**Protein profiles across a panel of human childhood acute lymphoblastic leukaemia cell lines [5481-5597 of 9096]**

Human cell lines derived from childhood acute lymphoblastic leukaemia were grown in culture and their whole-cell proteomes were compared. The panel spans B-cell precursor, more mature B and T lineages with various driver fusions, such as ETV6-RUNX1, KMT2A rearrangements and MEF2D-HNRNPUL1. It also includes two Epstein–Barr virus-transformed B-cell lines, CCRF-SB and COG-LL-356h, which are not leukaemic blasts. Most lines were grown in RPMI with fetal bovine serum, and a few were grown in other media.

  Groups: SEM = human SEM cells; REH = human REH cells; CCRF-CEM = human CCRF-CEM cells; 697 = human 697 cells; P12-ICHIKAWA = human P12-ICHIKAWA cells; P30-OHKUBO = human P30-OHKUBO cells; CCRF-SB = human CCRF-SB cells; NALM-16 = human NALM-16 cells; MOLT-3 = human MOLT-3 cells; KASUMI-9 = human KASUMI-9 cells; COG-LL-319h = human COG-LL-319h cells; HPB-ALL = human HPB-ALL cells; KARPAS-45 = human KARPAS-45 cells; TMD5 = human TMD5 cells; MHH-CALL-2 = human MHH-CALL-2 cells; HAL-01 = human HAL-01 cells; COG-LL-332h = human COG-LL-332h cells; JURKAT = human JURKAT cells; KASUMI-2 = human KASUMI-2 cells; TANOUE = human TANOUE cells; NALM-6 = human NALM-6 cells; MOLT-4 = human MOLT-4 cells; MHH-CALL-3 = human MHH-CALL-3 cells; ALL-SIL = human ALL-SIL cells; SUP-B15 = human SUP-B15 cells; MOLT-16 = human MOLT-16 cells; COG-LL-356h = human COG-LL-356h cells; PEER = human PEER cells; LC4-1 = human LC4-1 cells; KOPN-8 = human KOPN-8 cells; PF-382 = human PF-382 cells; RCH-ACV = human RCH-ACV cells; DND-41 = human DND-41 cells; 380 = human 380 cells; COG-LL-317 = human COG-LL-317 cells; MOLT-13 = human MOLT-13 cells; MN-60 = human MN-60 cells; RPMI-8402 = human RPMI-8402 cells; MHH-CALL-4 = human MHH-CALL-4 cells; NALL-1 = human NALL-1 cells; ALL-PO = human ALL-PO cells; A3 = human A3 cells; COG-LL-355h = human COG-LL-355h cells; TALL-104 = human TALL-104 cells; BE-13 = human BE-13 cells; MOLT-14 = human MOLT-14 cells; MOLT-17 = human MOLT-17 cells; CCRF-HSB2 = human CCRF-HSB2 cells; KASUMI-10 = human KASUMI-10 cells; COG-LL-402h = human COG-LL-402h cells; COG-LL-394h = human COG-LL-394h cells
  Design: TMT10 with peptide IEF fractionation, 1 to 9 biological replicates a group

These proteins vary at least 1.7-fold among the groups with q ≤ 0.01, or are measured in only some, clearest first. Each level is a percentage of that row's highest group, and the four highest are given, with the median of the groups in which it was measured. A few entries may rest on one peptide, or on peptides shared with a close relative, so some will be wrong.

| gene | accession | protein name | levels |
| --- | --- | --- | --- |
| FRG1 | Q14331 | Protein FRG1 | MOLT-4 (100), KARPAS-45 (97), REH (96), BE-13 (94), median of 51 (74) |
| CYTL1 | ENSP00000421743.1 | cytokine like 1 | NALL-1 (100), KARPAS-45 (20), COG-LL-355h (19), ALL-PO (13), median of 15 (11) |
| YWHAG | P61981 | 14-3-3 protein gamma | SEM (100), KASUMI-2 (91), ALL-PO (85), TANOUE (85), median of 51 (66) |
| RGS16 | O15492 | Regulator of G-protein signaling 16 | MN-60 (100), NALM-6 (56), TANOUE (35), COG-LL-356h (26), median of 23 (10) |
| TCTN2 | Q96GX1 | Tectonic-2 | MHH-CALL-2 (100), NALM-16 (90), MOLT-14 (78), RPMI-8402 (70), median of 37 (35) |
| RBCK1 | Q9BYM8 | RanBP-type and C3HC4-type zinc finger-containing protein 1 | DND-41 (100), TALL-104 (100), COG-LL-356h (87), COG-LL-355h (84), median of 51 (64) |
| DCAF11 | Q8TEB1 | DDB1- and CUL4-associated factor 11 | NALM-16 (100), TANOUE (90), MN-60 (87), HPB-ALL (84), median of 51 (64) |
| LTBP1 | Q14766 | Latent-transforming growth factor beta-binding protein 1 | MN-60 (100), MOLT-17 (36), 697 (36), NALM-16 (34), median of 32 (16) |
| DUSP4 | Q13115 | Dual specificity protein phosphatase 4 | 697 (100), CCRF-SB (83), COG-LL-402h (71), RCH-ACV (47), median of 22 (11) |
| TAGAP | Q8N103 | T-cell activation Rho GTPase-activating protein | TALL-104 (100), KASUMI-10 (77), MN-60 (70), COG-LL-355h (57), median of 49 (24) |
| CENPP | Q6IPU0 | Centromere protein P | HPB-ALL (100), KARPAS-45 (73), MOLT-17 (70), 380 (69), median of 51 (54) |
| ACSL3 | O95573 | Fatty acid CoA ligase Acsl3 | MOLT-4 (100), BE-13 (80), HPB-ALL (76), 697 (68), median of 51 (55) |
| BUD23 | O43709 | 18S rRNA (guanine-N(7))-methyltransferase | SEM (100), HPB-ALL (96), TANOUE (92), P30-OHKUBO (91), median of 51 (66) |
| CREBL2 | O60519 | cAMP-responsive element-binding protein-like 2 | COG-LL-355h (100), COG-LL-402h (81), TALL-104 (77), MHH-CALL-3 (73), median of 29 (43) |
| MFSD1 | ENSP00000498818.1 | major facilitator superfamily domain containing 1 | COG-LL-394h (100), NALL-1 (80), TALL-104 (73), COG-LL-355h (66), median of 51 (43) |
| DPP8 | Q6V1X1 | Dipeptidyl peptidase 8 | MHH-CALL-2 (100), ALL-PO (93), TALL-104 (88), COG-LL-402h (86), median of 51 (71) |
| CHRNA5 | P30532 | Neuronal acetylcholine receptor subunit alpha-5 | MOLT-13 (100), CCRF-HSB2 (88), COG-LL-332h (86), RPMI-8402 (85), median of 45 (46) |
| MICAL2 | O94851 | [F-actin]-monooxygenase MICAL2 | RPMI-8402 (100), CCRF-CEM (82), COG-LL-332h (79), TMD5 (71), median of 49 (22) |
| WDR74 | Q6RFH5 | WD repeat-containing protein 74 | SEM (100), JURKAT (88), NALM-6 (83), ALL-PO (79), median of 51 (62) |
| ZFAND5 | O76080 | AN1-type zinc finger protein 5 | SEM (100), DND-41 (95), HPB-ALL (94), KASUMI-2 (86), median of 51 (58) |
| RNF149 | Q8NC42 | E3 ubiquitin-protein ligase RNF149 | COG-LL-317 (100), TALL-104 (61), COG-LL-355h (58), CCRF-CEM (56), median of 51 (39) |
| FBXL4 | Q9UKA2 | F-box/LRR-repeat protein 4 | SEM (100), ALL-PO (93), SUP-B15 (91), MOLT-14 (90), median of 51 (61) |
| HEXIM2 | Q96MH2 | Protein HEXIM2 | MHH-CALL-2 (100), HPB-ALL (98), COG-LL-402h (96), TANOUE (96), median of 51 (75) |
| KNSTRN | ENSP00000476263.1 | kinetochore localized astrin (SPAG5) binding protein | A3 (100), KARPAS-45 (94), MOLT-17 (91), JURKAT (85), median of 51 (58) |
| RPGR | Q92834 | X-linked retinitis pigmentosa GTPase regulator | PEER (100), A3 (91), BE-13 (91), JURKAT (87), median of 51 (54) |
| UNC45A | Q9H3U1 | Protein unc-45 homolog A | MHH-CALL-2 (100), NALM-16 (95), TANOUE (90), MOLT-14 (89), median of 51 (75) |
| ZC3H15 | Q8WU90 | Zinc finger CCCH domain-containing protein 15 | TANOUE (100), NALL-1 (91), SEM (91), MN-60 (88), median of 51 (70) |
| TRIT1 | Q9H3H1 | tRNA dimethylallyltransferase | A3 (100), 697 (96), JURKAT (90), PEER (90), median of 51 (68) |
| IGF2 | P01344 | Insulin-like growth factor 2 | TALL-104 (100), COG-LL-317 (49), COG-LL-355h (41), JURKAT (40), median of 22 (15) |
| KLHL13 | Q9P2N7 | Kelch-like protein 13 | HAL-01 (100), HPB-ALL (62), P30-OHKUBO (61), MOLT-4 (59), median of 36 (20) |
| TBC1D22A | Q8WUA7 | TBC1 domain family member 22A | COG-LL-356h (100), CCRF-SB (91), NALL-1 (84), SUP-B15 (79), median of 51 (66) |
| DKC1 | O60832 | H/ACA ribonucleoprotein complex subunit DKC1 | MN-60 (100), ALL-PO (96), NALL-1 (94), MHH-CALL-2 (86), median of 51 (69) |
| TDRD3 | ENSP00000440190.1 | tudor domain containing 3 | KARPAS-45 (100), MN-60 (100), CCRF-HSB2 (96), COG-LL-317 (93), median of 51 (75) |
| CAMKV | ENSP00000420724.1 | CaM kinase like vesicle associated | A3 (100), MOLT-4 (75), JURKAT (43), PF-382 (30), median of 26 (11) |
| KCTD17 | ENSP00000409638.1 | potassium channel tetramerization domain containing 17 | NALM-6 (100), TALL-104 (81), MOLT-17 (65), CCRF-HSB2 (63), median of 51 (43) |
| CLDN5 | O00501 | Claudin-5 | RPMI-8402 (100), MOLT-13 (97), TMD5 (23), COG-LL-332h (20), median of 14 (15) |
| SLFN12 | Q8IYM2 | Ribonuclease SLFN12 | COG-LL-356h (100), PF-382 (53), LC4-1 (50), MHH-CALL-2 (50), median of 30 (19) |
| ZNF777 | Q9ULD5 | Zinc finger protein 777 | MOLT-4 (100), MOLT-3 (89), KARPAS-45 (88), PEER (86), median of 51 (68) |
| KLC4 | Q9NSK0 | Kinesin light chain 4 | NALL-1 (100), DND-41 (99), KARPAS-45 (94), MOLT-14 (89), median of 51 (69) |
| TNRC6B | Q9UPQ9 | Trinucleotide repeat-containing gene 6B protein | NALL-1 (100), MOLT-17 (98), CCRF-HSB2 (97), MOLT-16 (93), median of 51 (74) |
| TERF1 | P54274 | Telomeric repeat-binding factor 1 | SUP-B15 (100), COG-LL-402h (98), RCH-ACV (97), KASUMI-9 (91), median of 51 (62) |
| RAB6B | Q9NRW1 | Ras-related protein Rab-6B | KARPAS-45 (100), A3 (94), JURKAT (39), TALL-104 (32), median of 22 (12) |
| ADGRL1 | O94910 | Adhesion G protein-coupled receptor L1 | KARPAS-45 (100), ALL-SIL (87), JURKAT (75), COG-LL-317 (71), median of 51 (27) |
| BCL7A | Q4VC05 | B-cell CLL/lymphoma 7 protein family member A | KARPAS-45 (100), COG-LL-317 (96), P12-ICHIKAWA (94), PF-382 (89), median of 51 (72) |
| GPKOW | Q92917 | G-patch domain and KOW motifs-containing protein | TANOUE (100), DND-41 (92), A3 (87), NALM-16 (84), median of 51 (63) |
| HEATR5B | Q9P2D3 | HEAT repeat-containing protein 5B | CCRF-SB (100), COG-LL-356h (83), MN-60 (82), NALL-1 (82), median of 51 (64) |
| TIMM13 | Q9Y5L4 | Mitochondrial import inner membrane translocase subunit Tim13 | ALL-PO (100), 697 (95), MN-60 (84), KASUMI-10 (71), median of 51 (52) |
| MPHOSPH10 | O00566 | U3 small nucleolar ribonucleoprotein protein MPP10 | TANOUE (100), ALL-PO (94), NALM-6 (89), 697 (89), median of 51 (71) |
| DPP3 | Q9NY33 | Dipeptidyl peptidase 3 | CCRF-SB (100), BE-13 (95), MN-60 (91), TALL-104 (91), median of 51 (79) |
| ZZEF1 | O43149 | Zinc finger ZZ-type and EF-hand domain-containing protein 1 | TALL-104 (100), COG-LL-394h (94), KASUMI-10 (78), COG-LL-355h (75), median of 51 (60) |
| SCAPER | Q9BY12 | S phase cyclin A-associated protein in the endoplasmic reticulum | KARPAS-45 (100), ALL-SIL (94), PF-382 (93), COG-LL-332h (92), median of 51 (64) |
| AL136295.1 | ENSP00000433967.1 | novel protein | TANOUE (100), NALM-16 (94), KASUMI-10 (80), CCRF-CEM (78), median of 51 (59) |
| EIF2A | Q9BY44 | Eukaryotic translation initiation factor 2A | TANOUE (100), JURKAT (93), CCRF-SB (92), MN-60 (90), median of 51 (72) |
| CELSR2 | Q9HCU4 | Cadherin EGF LAG seven-pass G-type receptor 2 | MHH-CALL-3 (100), NALM-6 (95), KASUMI-10 (92), COG-LL-394h (88), median of 51 (55) |
| SREBF1 | P36956 | Sterol regulatory element-binding protein 1 | RPMI-8402 (100), P12-ICHIKAWA (69), RCH-ACV (65), 697 (62), median of 51 (39) |
| NSUN5 | Q96P11 | 28S rRNA (cytosine-C(5))-methyltransferase | SEM (100), A3 (93), KASUMI-2 (91), KOPN-8 (91), median of 51 (66) |
| EME1 | Q96AY2 | Structure-specific endonuclease subunit EME1 | MOLT-14 (100), COG-LL-402h (98), MHH-CALL-2 (97), COG-LL-319h (97), median of 51 (75) |
| IARS1 | P41252 | Isoleucine--tRNA ligase, cytoplasmic | ALL-PO (100), SUP-B15 (99), MN-60 (96), TANOUE (87), median of 51 (71) |
| ATP13A1 | Q9HD20 | Endoplasmic reticulum transmembrane helix translocase | COG-LL-394h (100), CCRF-SB (97), KASUMI-10 (91), COG-LL-356h (90), median of 51 (70) |
| ZNF84 | ENSP00000437949.1 | zinc finger protein 84 | 697 (100), RCH-ACV (73), RPMI-8402 (70), COG-LL-317 (69), median of 51 (53) |
| ABCG1 | P45844 | ATP-binding cassette sub-family G member 1 | MOLT-4 (100), RPMI-8402 (90), BE-13 (72), NALM-6 (71), median of 47 (26) |
| PAM | P19021 | Peptidyl-glycine alpha-amidating monooxygenase | 697 (100), TALL-104 (96), NALM-6 (95), REH (92), median of 48 (42) |
| COMMD7 | Q86VX2 | COMM domain-containing protein 7 | DND-41 (100), TALL-104 (98), COG-LL-394h (93), NALM-16 (93), median of 51 (68) |
| PTPRA | P18433 | Receptor-type tyrosine-protein phosphatase alpha | TALL-104 (100), ALL-SIL (69), P12-ICHIKAWA (66), MHH-CALL-4 (66), median of 51 (52) |
| GAA | P10253 | Lysosomal alpha-glucosidase | TMD5 (100), KASUMI-10 (92), SUP-B15 (89), REH (88), median of 51 (65) |
| TXN | P10599 | Thioredoxin | KARPAS-45 (100), COG-LL-356h (95), CCRF-SB (93), RPMI-8402 (93), median of 51 (67) |
| ST18 | O60284 | Suppression of tumorigenicity 18 protein | MOLT-14 (100), MOLT-17 (9), BE-13 (8), KOPN-8 (7), median of 8 (6) |
| BRPF3 | Q9ULD4 | Bromodomain and PHD finger-containing protein 3 | REH (100), HPB-ALL (84), 697 (82), MOLT-4 (77), median of 51 (64) |
| SESTD1 | Q86VW0 | SEC14 domain and spectrin repeat-containing protein 1 | KOPN-8 (100), LC4-1 (90), HPB-ALL (88), KASUMI-9 (86), median of 51 (63) |
| ANKRD28 | O15084 | Serine/threonine-protein phosphatase 6 regulatory ankyrin repeat subunit A | P12-ICHIKAWA (100), TMD5 (96), MOLT-16 (94), LC4-1 (93), median of 51 (70) |
| HNRNPAB | Q99729 | Heterogeneous nuclear ribonucleoprotein A/B | KARPAS-45 (100), TANOUE (93), COG-LL-332h (91), NALL-1 (89), median of 51 (74) |
| DMAC2L | Q99766 | ATP synthase subunit s, mitochondrial | KASUMI-10 (100), TMD5 (83), MHH-CALL-4 (69), COG-LL-355h (66), median of 51 (44) |
| ZNF671 | Q8TAW3 | Zinc finger protein 671 | HPB-ALL (100), COG-LL-332h (89), COG-LL-319h (80), P12-ICHIKAWA (80), median of 51 (58) |
| TFAM | Q00059 | Transcription factor A, mitochondrial | KASUMI-10 (100), TMD5 (97), COG-LL-355h (94), MN-60 (94), median of 51 (73) |
| DCP1B | Q8IZD4 | mRNA-decapping enzyme 1B | KARPAS-45 (100), MOLT-14 (99), ALL-PO (99), MHH-CALL-2 (97), median of 51 (83) |
| BORCS7-ASMT | ENSP00000299353.5 | BORCS7-ASMT readthrough (NMD candidate) | TALL-104 (100), MN-60 (82), NALM-16 (80), COG-LL-394h (78), median of 51 (60) |
| ZCCHC4 | Q9H5U6 | rRNA N(6)-adenosine-methyltransferase ZCCHC4 | NALL-1 (100), HPB-ALL (91), ALL-PO (90), SEM (86), median of 51 (64) |
| HNRNPK | P61978 | Heterogeneous nuclear ribonucleoprotein K | RPMI-8402 (100), MOLT-13 (98), TANOUE (96), COG-LL-317 (91), median of 51 (74) |
| TRDMT1 | O14717 | tRNA (cytosine(38)-C(5))-methyltransferase | MOLT-4 (100), COG-LL-317 (82), MOLT-17 (78), MOLT-3 (76), median of 51 (53) |
| SEC11A | P67812 | Signal peptidase complex catalytic subunit SEC11A | TALL-104 (100), KASUMI-10 (84), COG-LL-394h (74), COG-LL-355h (70), median of 51 (53) |
| SPAG9 | O60271 | C-Jun-amino-terminal kinase-interacting protein 4 | ALL-SIL (100), TMD5 (75), SEM (74), P30-OHKUBO (74), median of 51 (54) |
| TSR3 | Q9UJK0 | 18S rRNA aminocarboxypropyltransferase | JURKAT (100), A3 (82), PF-382 (70), MOLT-14 (69), median of 51 (50) |
| CLASP1 | ENSP00000496269.1 | cytoplasmic linker associated protein 1 | CCRF-HSB2 (100), TANOUE (92), KARPAS-45 (91), MOLT-16 (90), median of 51 (68) |
| PNPLA2 | Q96AD5 | Patatin-like phospholipase domain-containing protein 2 | ALL-PO (100), KASUMI-10 (80), NALM-6 (75), RPMI-8402 (70), median of 51 (51) |
| LRPPRC | P42704 | Leucine-rich PPR motif-containing protein, mitochondrial | TANOUE (100), PEER (95), BE-13 (93), 697 (89), median of 51 (67) |
| GART | P22102 | Trifunctional purine biosynthetic protein adenosine-3 | MHH-CALL-2 (100), MN-60 (87), NALM-16 (81), 697 (80), median of 51 (65) |
| EIF3B | P55884 | Eukaryotic translation initiation factor 3 subunit B | TANOUE (100), MN-60 (87), PEER (78), KARPAS-45 (75), median of 51 (60) |
| PSRC1 | ENSP00000413186.2 | proline and serine rich coiled-coil 1 | REH (100), 697 (97), MHH-CALL-3 (90), RPMI-8402 (82), median of 51 (54) |
| CHM | P24386 | Rab proteins geranylgeranyltransferase component A 1 | NALM-16 (100), KASUMI-10 (97), LC4-1 (90), CCRF-CEM (80), median of 51 (58) |
| ADGRL2 | ENSP00000397740.1 | adhesion G protein-coupled receptor L2 | TALL-104 (100), BE-13 (92), MOLT-14 (28), COG-LL-356h (8), median of 16 (5) |
| IGLL5 | B9A064 | Immunoglobulin lambda-like polypeptide 5 | TANOUE (100), COG-LL-317 (37), MOLT-4 (34), JURKAT (28), median of 32 (15) |
| ADAM19 | Q9H013 | Disintegrin and metalloproteinase domain-containing protein 19 | CCRF-HSB2 (100), MN-60 (72), TALL-104 (67), COG-LL-332h (63), median of 39 (18) |
| DNAL4 | O96015 | Dynein axonemal light chain 4 | MOLT-14 (100), A3 (95), JURKAT (89), CCRF-HSB2 (87), median of 51 (66) |
| EPHA7 | Q15375 | Ephrin type-A receptor 7 | BE-13 (100), ALL-PO (92), HAL-01 (51), CCRF-HSB2 (42), median of 40 (7) |
| LRRC45 | Q96CN5 | Leucine-rich repeat-containing protein 45 | CCRF-CEM (100), COG-LL-394h (91), TALL-104 (89), KOPN-8 (87), median of 51 (71) |
| SERPING1 | P05155 | Plasma protease C1 inhibitor | ALL-PO (100), NALM-16 (51), MHH-CALL-2 (35), MOLT-16 (26), median of 28 (12) |
| PHF20 | Q9BVI0 | PHD finger protein 20 | KARPAS-45 (100), MOLT-4 (87), DND-41 (85), NALM-6 (84), median of 51 (64) |
| ABCB8 | Q9NUT2 | Mitochondrial potassium channel ATP-binding subunit | MOLT-3 (100), KARPAS-45 (99), COG-LL-356h (98), PEER (97), median of 51 (68) |
| ITPKA | P23677 | Inositol-trisphosphate 3-kinase A | NALM-16 (100), ALL-PO (59), MHH-CALL-2 (45), NALL-1 (45), median of 51 (26) |
| TAF1B | Q53T94 | TATA box-binding protein-associated factor RNA polymerase I subunit B | A3 (100), SEM (86), MOLT-14 (84), MOLT-16 (83), median of 51 (56) |
| TOPORS | Q9NS56 | E3 ubiquitin-protein ligase Topors | JURKAT (100), A3 (85), REH (82), MOLT-14 (74), median of 51 (60) |
| PTPRR | Q15256 | Receptor-type tyrosine-protein phosphatase R | SEM (100), MOLT-16 (30), CCRF-CEM (28), P30-OHKUBO (26), median of 44 (16) |
| COMMD1 | Q8N668 | COMM domain-containing protein 1 | TALL-104 (100), A3 (100), COG-LL-356h (99), CCRF-SB (95), median of 51 (61) |
| RELT | Q969Z4 | Tumor necrosis factor receptor superfamily member 19L | COG-LL-317 (100), NALL-1 (86), MHH-CALL-4 (84), REH (67), median of 51 (40) |
| DAPK3 | O43293 | Death-associated protein kinase 3 | TMD5 (100), TALL-104 (98), KASUMI-2 (96), SUP-B15 (96), median of 51 (74) |
| SDHAF4 | Q5VUM1 | Succinate dehydrogenase assembly factor 4, mitochondrial | LC4-1 (100), 697 (90), COG-LL-356h (82), ALL-SIL (75), median of 51 (57) |
| BBX | Q8WY36 | HMG box transcription factor BBX | NALL-1 (100), MHH-CALL-2 (96), COG-LL-394h (93), SUP-B15 (88), median of 51 (69) |
| NUDT16L1 | Q9BRJ7 | Tudor-interacting repair regulator protein | NALM-6 (100), KARPAS-45 (99), KASUMI-2 (97), SUP-B15 (97), median of 51 (82) |
| RRP15 | Q9Y3B9 | RRP15-like protein | A3 (100), JURKAT (94), TANOUE (89), MN-60 (84), median of 51 (65) |
| TMEM72 | A0PK05 | Transmembrane protein 72 | PEER (100), P12-ICHIKAWA (37), BE-13 (31), MHH-CALL-4 (16), median of 20 (11) |
| RHOA | P61586 | Transforming protein RhoA | TALL-104 (100), COG-LL-355h (93), MOLT-13 (85), ALL-SIL (84), median of 51 (67) |
| N4BP2 | Q86UW6 | NEDD4-binding protein 2 | CCRF-HSB2 (100), KARPAS-45 (99), MOLT-4 (94), NALL-1 (91), median of 51 (62) |
| OXR1 | Q8N573 | Oxidation resistance protein 1 | SUP-B15 (100), MN-60 (92), COG-LL-394h (88), KASUMI-10 (85), median of 51 (54) |
| EIF1AX | P47813 | Eukaryotic translation initiation factor 1A, X-chromosomal | MHH-CALL-2 (100), ALL-PO (98), TANOUE (82), SEM (81), median of 51 (59) |
| CANX | P27824 | Calnexin | NALL-1 (100), TANOUE (91), SUP-B15 (77), ALL-PO (73), median of 51 (64) |
| LTV1 | Q96GA3 | Protein LTV1 homolog | ALL-PO (100), JURKAT (73), 697 (72), NALM-6 (68), median of 51 (48) |
| PPP2R5D | Q14738 | Serine/threonine-protein phosphatase 2A 56 kDa regulatory subunit delta isoform | KARPAS-45 (100), COG-LL-332h (95), MOLT-3 (94), BE-13 (93), median of 51 (72) |